Acidic and lipid metabolites along the mouse gastrointestinal lumen with and without oral amoxicillin [1-164 of 328]

Luminal contents were collected from six sites, stomach, proximal, mid and distal small intestine, cecum and colon, of C57BL/6 mice given amoxicillin or plain vehicle in drinking water for 24 hours. Amoxicillin is a broad-spectrum beta-lactam that kills many gut bacteria, including those with bile salt hydrolase activity that deconjugates bile acids. Extracts were profiled by untargeted reversed-phase LC-MS/MS in negative ion mode.

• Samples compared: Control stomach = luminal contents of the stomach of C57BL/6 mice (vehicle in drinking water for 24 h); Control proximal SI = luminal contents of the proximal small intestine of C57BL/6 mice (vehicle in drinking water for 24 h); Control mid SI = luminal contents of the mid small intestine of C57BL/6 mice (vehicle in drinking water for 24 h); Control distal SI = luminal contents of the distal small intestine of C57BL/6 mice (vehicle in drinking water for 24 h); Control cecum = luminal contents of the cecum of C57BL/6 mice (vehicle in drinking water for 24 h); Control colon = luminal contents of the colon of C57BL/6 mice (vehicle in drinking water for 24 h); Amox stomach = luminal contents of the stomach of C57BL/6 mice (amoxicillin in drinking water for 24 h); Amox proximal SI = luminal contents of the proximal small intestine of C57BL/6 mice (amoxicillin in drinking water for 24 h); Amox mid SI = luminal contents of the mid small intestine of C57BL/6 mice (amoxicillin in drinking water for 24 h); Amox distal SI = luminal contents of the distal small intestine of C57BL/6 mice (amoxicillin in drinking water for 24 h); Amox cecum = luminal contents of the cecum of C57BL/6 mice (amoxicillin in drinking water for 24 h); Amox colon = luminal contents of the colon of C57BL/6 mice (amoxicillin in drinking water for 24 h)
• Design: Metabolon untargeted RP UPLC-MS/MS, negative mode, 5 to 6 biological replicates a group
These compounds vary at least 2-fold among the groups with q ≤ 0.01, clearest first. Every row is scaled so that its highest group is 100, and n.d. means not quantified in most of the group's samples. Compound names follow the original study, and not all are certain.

metabolite,Control stomach,Control proximal SI,Control mid SI,Control distal SI,Control cecum,Control colon,Amox stomach,Amox proximal SI,Amox mid SI,Amox distal SI,Amox cecum,Amox colon
Tauroursodeoxycholic acid,<1,44,55,36,<1,<1,<1,48,100,39,<1,<1
Taurocholic acid,<1,49,48,22,<1,<1,<1,59,100,65,1,<1
MG 20:4,<1,76,40,16,<1,<1,<1,100,24,3,<1,<1
Butyric acid or Isobutyric acid,<1,<1,<1,2,100,2,<1,<1,<1,2,<1,<1
N6-Succinyladenosine,<1,99,33,31,<1,<1,<1,100,17,8,1,<1
MG 20:3,<1,100,37,27,1,<1,<1,93,17,4,<1,<1
LPC 20:4 (tentative),<1,92,100,13,<1,<1,1,55,45,2,<1,<1
6beta-Hydroxylithocholic acid,5,18,44,100,10,7,<1,<1,<1,<1,<1,<1
7-Ketodeoxycholic acid,5,40,84,100,6,3,<1,1,3,1,<1,<1
LPG 18:2 (tentative),11,100,85,18,4,3,5,64,39,2,<1,<1
LPC 22:6 (tentative),4,100,84,28,<1,<1,5,76,45,5,<1,<1
Arachidonic acid,<1,89,70,33,4,3,<1,100,47,10,3,3
Glycocholic acid,<1,74,90,100,<1,<1,<1,61,81,56,<1,<1
Cholic acid,4,41,79,100,<1,1,<1,2,10,7,<1,<1
LPE 22:6 (tentative),2,100,46,12,<1,<1,3,90,24,3,<1,<1
Taurohyocholic acid (tentative),<1,28,26,27,<1,<1,<1,51,100,69,<1,<1
Phenyllactic acid,100,2,2,7,7,18,11,<1,<1,<1,5,5
Equol glucuronide,<1,25,62,100,<1,<1,<1,2,7,8,<1,<1
LPS 16:0 (tentative),3,100,81,24,<1,<1,3,77,28,3,2,1
N-Linoleoyltaurine (tentative),1,29,88,100,6,7,1,12,10,2,<1,<1
Hyocholic acid,9,11,46,100,37,20,1,<1,1,1,<1,<1
DHA,<1,100,73,38,5,4,2,96,43,8,3,3
Amoxicillin,<1,<1,<1,<1,<1,<1,23,10,21,46,100,91
Isohyodeoxycholic acid,21,1,<1,<1,100,65,2,<1,<1,<1,<1,<1
MG 22:6 (tentative),6,81,90,54,2,<1,11,100,57,7,<1,3
LPE 20:1 (tentative),2,100,42,27,<1,1,1,75,15,3,2,1
MG 22:6,6,89,48,51,<1,<1,16,100,31,22,<1,<1
Glycomuricholic acid (tentative),<1,60,99,100,2,2,<1,34,51,37,<1,<1
LPS 18:0 (tentative),<1,100,61,34,2,2,1,85,34,6,5,3
LPI 18:0,3,93,82,32,1,1,5,100,44,7,3,2
7-Ketolithocholic acid,2,51,94,100,<1,1,<1,2,5,2,<1,<1
Glycochenodeoxycholic acid,1,35,41,63,1,2,2,39,100,41,1,2
Taurolithocholic acid,1,87,100,44,2,4,<1,11,21,11,<1,<1
LPE 17:0 (tentative),<1,78,72,100,1,<1,2,64,57,5,2,2
Histidine,1,100,78,53,10,7,2,94,56,19,9,7
Ursocholic acid,16,4,14,25,100,59,1,<1,<1,<1,<1,<1
MG 20:2 (tentative),4,100,83,40,<1,2,4,63,30,3,1,3
FA 20:3,1,96,95,58,20,8,1,100,52,14,4,5
Glycitein glucuronide (tentative),<1,5,21,34,<1,<1,<1,11,53,100,2,3
LPE 20:5 (tentative),1,100,53,8,<1,<1,2,52,19,2,<1,2
Valeric acid,<1,<1,<1,2,100,3,<1,<1,<1,3,<1,<1
Dehydrolithocholic acid,3,1,4,8,100,44,<1,<1,<1,<1,<1,<1
LPI 18:0 (tentative),3,84,77,41,1,1,6,100,43,11,3,2
Chenodeoxycholic acid,3,31,73,100,1,2,1,2,5,3,<1,<1
Enterolactone,19,2,2,10,100,64,2,<1,<1,<1,<1,<1
LPI 18:1,18,100,72,36,1,4,18,63,34,15,4,4
MG 20:3 (tentative),<1,100,22,10,<1,<1,<1,81,7,<1,<1,<1
Isovaleric acid,<1,2,2,5,100,5,<1,2,2,15,3,2
EPA,2,100,63,36,5,6,4,74,35,9,3,4
MG 20:5 (tentative),5,100,49,29,2,1,9,88,29,5,1,3
LPE 18:2 (tentative),14,100,91,30,2,2,14,64,44,7,4,4
N-Formylkynurenine,6,80,68,30,2,3,4,100,76,12,2,2
LPC 20:2 (tentative),2,67,100,85,2,2,2,61,53,13,2,2
10-Hydroxystearic acid,60,16,11,16,100,60,10,2,2,<1,<1,2
LPE 20:4 (tentative),2,100,59,10,2,2,2,84,29,2,<1,2
N-Lactoylphenylalanine,24,100,93,48,2,3,9,97,26,6,5,4
LPS 18:2 (tentative),3,100,84,18,2,2,3,62,35,2,2,2
LPE 18:1,5,100,81,50,3,2,7,73,37,6,4,3
MG 18:3,17,100,77,65,7,9,28,62,40,23,<1,5
Nonadecanoic acid,2,98,78,37,17,5,4,100,41,10,10,10
12-Dehydrocholic acid,3,17,57,100,16,5,4,<1,1,1,1,<1
Adenylyl-(3'-5')-cytidine,<1,100,96,11,15,3,2,68,11,<1,<1,2
LPS 18:1,8,100,96,50,2,4,7,73,53,6,4,3
Indolelactic acid,100,9,11,47,49,85,17,1,<1,<1,23,17
LPI 16:0,29,100,80,24,2,3,29,88,39,14,10,6
N-Linoleoylserine (tentative),2,100,56,43,5,4,10,71,61,25,6,7
LPE 20:3 (tentative),3,97,100,46,5,4,2,75,46,8,3,3
1-Pentanol sulfate,4,59,69,11,2,2,4,100,42,3,2,2
4-Methyl-2-oxopentanoic acid,1,29,31,14,100,35,2,28,7,3,6,3
FA 24:6,2,49,60,100,15,9,3,47,29,16,7,9
Naringenin 7-glucuronide,<1,8,17,24,<1,<1,1,18,57,100,3,3
FA 22:5,2,100,74,47,22,9,4,77,34,9,6,6
3-Hydroxypyridine sulfate,8,40,69,80,1,1,13,47,100,43,3,2
Adenylyl-(3'-5')-uridine,1,65,100,18,22,3,3,46,6,<1,<1,2
FA 19:0,2,100,50,37,11,7,5,84,32,11,9,7
Malic acid,9,100,40,35,8,16,15,79,24,12,2,3
3-Methyl-2-oxopentanoic acid,2,19,16,9,100,27,2,19,6,2,5,3
S-Adenosylhomocysteine,1,47,5,1,1,1,1,100,21,6,1,1
"12,13-DiHOME",34,100,58,19,23,15,32,53,8,1,3,4
MG 20:2,4,100,39,28,1,3,7,88,17,6,2,2
Mead acid,<1,100,82,49,28,11,2,85,39,9,4,5
Uridylyl-(3'-5')-adenosine,3,100,25,11,21,4,3,73,18,3,3,3
FA 22:3 (tentative),<1,17,20,17,100,23,<1,13,8,2,<1,<1
Vanillic acid,24,2,2,7,16,12,75,2,2,8,100,32
N-Linolenoyltaurine (tentative),4,27,85,100,4,6,3,7,9,2,1,2
Soyasaponin II,22,8,6,14,<1,<1,63,14,49,83,63,100
N-Arachidonoyltaurine,4,34,100,85,6,9,4,26,21,3,2,2
Pyroglutamylalanine (tentative),2,11,7,3,8,7,8,24,68,100,77,63
Phenylacetic acid,8,2,2,5,100,92,2,2,2,2,4,2
Adenylylguanosine (tentative),1,100,80,25,16,3,3,78,23,1,1,3
MG 14:0,14,100,73,49,7,2,17,61,38,8,4,6
LPE 18:3 (tentative),32,76,100,35,2,2,34,28,35,6,2,3
beta-Citrylglutamic acid,1,3,5,4,6,3,2,3,9,22,100,68
FA 17:0,4,100,65,50,27,12,6,81,34,11,12,11
Stearic acid,7,100,73,56,25,13,12,93,52,20,23,18
Soyasaponin I,25,8,13,22,<1,<1,66,12,45,76,64,100
Indoxyl sulfate,27,50,58,100,<1,<1,22,21,52,50,1,1
LPE 18:0 (tentative),<1,83,44,60,1,2,2,100,55,9,4,3
N-Palmitoleoyltaurine (tentative),33,40,100,74,9,13,28,29,46,14,2,5
MG 18:2,14,94,100,84,12,9,36,91,63,20,2,9
Guanylylcytidine,<1,100,96,4,17,3,<1,63,1,<1,<1,2
Valylglycine,19,98,40,15,32,21,15,100,14,2,3,4
FMN,28,24,10,3,100,31,3,21,5,2,2,2
N-Oleoyltaurine,12,56,100,94,64,19,14,39,30,10,4,3
Vanilloylglycine,2,10,15,29,3,2,10,27,62,100,51,48
Octadecenedioic acid,22,23,42,89,100,40,7,19,26,19,3,5
N-Lactoyl isoleucine,24,100,95,52,1,2,20,95,39,15,31,25
N-Acetylaspartic acid,11,3,7,25,100,51,4,3,5,4,3,3
5-HETE,4,86,99,64,12,17,7,100,58,32,3,13
Pyroglutamylvaline,1,5,5,3,3,2,13,11,51,100,96,86
N-Lactoyl leucine,22,100,94,54,4,5,12,94,32,7,10,8
gamma-Glutamyltyrosine,2,100,46,29,4,3,4,90,36,15,9,6
Sinapic acid,2,1,5,7,11,9,12,2,2,3,100,46
LPI 18:3 (tentative),100,23,16,3,3,3,56,11,4,3,3,3
N-Linoleoylglycine,3,100,42,32,6,5,14,68,47,18,6,7
N6-Carbamoylthreonyladenosine,2,20,36,67,3,3,14,28,82,100,81,80
2-Hydroxyisocaproic acid,100,3,3,6,11,18,10,3,3,3,7,4
LPC 20:3 (tentative),3,78,100,11,3,3,3,46,20,3,3,3
Guanylyl-(3'-5')-adenosine (tentative),2,100,41,11,12,2,2,64,19,2,2,3
FA 20:2,4,100,78,65,33,15,7,83,38,14,9,10
N-Palmitoyltaurine,20,68,100,61,12,10,23,56,32,8,5,4
LPE P-18:1 (tentative),<1,90,73,100,19,10,3,43,23,4,35,34
Ala-Ile-Ala,17,88,85,31,34,13,20,100,40,3,5,8
FA 20:0,5,100,61,42,22,13,9,76,41,15,24,17
FA 17:1,3,100,65,60,26,17,6,66,29,15,8,8
MG 16:0,15,100,82,49,7,5,16,70,33,8,4,8
Soyasaponin III,23,6,7,15,1,11,67,23,80,73,68,100
4-Hydroxyphenylacetic acid,36,6,4,6,50,100,5,3,2,3,9,10
FA 22:1,5,100,46,35,17,13,7,74,37,12,12,10
FA 19:1,3,100,68,54,18,12,7,76,26,13,8,8
Gentisic acid,22,3,6,6,94,100,6,1,1,<1,5,2
FA 22:3,7,100,67,80,7,7,9,59,32,15,7,8
Isoleucylglycine,22,100,49,21,47,24,25,99,22,4,6,8
Deoxyinosine,3,21,93,97,21,12,4,34,100,9,4,7
N-Formylmethionine,8,38,38,36,100,36,8,27,12,4,31,24
Hippuric acid,45,62,8,7,2,2,100,31,6,2,2,3
MG 16:1 (tentative),17,97,100,89,7,4,40,51,35,15,2,4
MG 15:0,14,92,100,65,40,7,17,77,50,16,5,6
18-Methylnonadecanoic acid,2,100,24,10,3,2,3,62,21,9,4,3
FAD,33,100,40,9,35,20,4,94,10,3,3,3
Ferulic acid,4,6,15,13,70,100,22,6,11,8,80,44
Apigenin glucuronide,3,7,26,40,2,2,3,11,68,100,5,6
4-Hydroxyhippuric acid,6,35,52,99,3,3,19,41,87,100,50,44
FA 16:1;DC (tentative),18,52,39,63,100,33,7,40,31,31,4,4
Vanillin sulfate,1,13,35,47,1,1,6,21,54,100,50,23
Cytidylyluridine (tentative),2,56,85,7,100,20,5,33,4,3,3,5
Cyclic ADP-ribose,54,92,20,17,5,4,5,100,9,5,4,5
N-Stearoyltaurine,19,77,100,45,48,13,23,62,36,8,8,6
Tyrosylglycine,3,96,61,22,30,16,19,100,43,9,11,15
Guanylyl-(3'-5')-uridine,2,55,100,7,18,2,3,36,4,2,2,3
2-Oxindole-3-acetic acid,13,3,7,12,40,48,23,4,10,9,100,70
FA 14:2 (tentative),10,100,49,36,13,16,11,74,29,17,9,10
MG 18:1,15,100,92,94,8,10,20,65,42,17,3,8
Perfluorooctanesulfonic acid,22,100,45,28,8,10,13,82,31,12,8,9
Uridylyl-(3'-5')-uridine,4,81,84,15,100,25,6,55,6,4,4,7
Deoxyguanosine,2,11,80,86,19,12,5,23,100,10,4,8
Palmitic acid,10,100,81,75,30,24,17,90,61,27,26,25
LPI 20:4 (tentative),9,100,33,8,7,7,9,69,16,7,7,8
Thymidine,4,35,88,96,19,18,11,39,100,13,9,13
N-Acetylaspartylglutamic acid,3,8,31,40,23,3,4,12,45,82,100,84
Ethyl alpha-glucopyranoside,6,100,79,44,47,10,5,46,23,3,3,3
"2',3'-Cyclic GMP",11,3,2,2,100,16,29,2,2,2,3,6
N-Oleoylserine,7,97,82,100,25,19,20,69,88,54,31,24
FA 15:0,6,48,50,76,100,44,8,20,16,9,16,15

Amoxicillin itself is found only in treated mice, rising toward the cecum and colon. Taurocholic acid is highest in the mid small intestine of treated mice while unconjugated cholic acid drops sharply in the treated distal small intestine, consistent with lost bacterial deconjugation. Butyric or isobutyric acid peaks in control cecum and is nearly undetectable in treated cecum.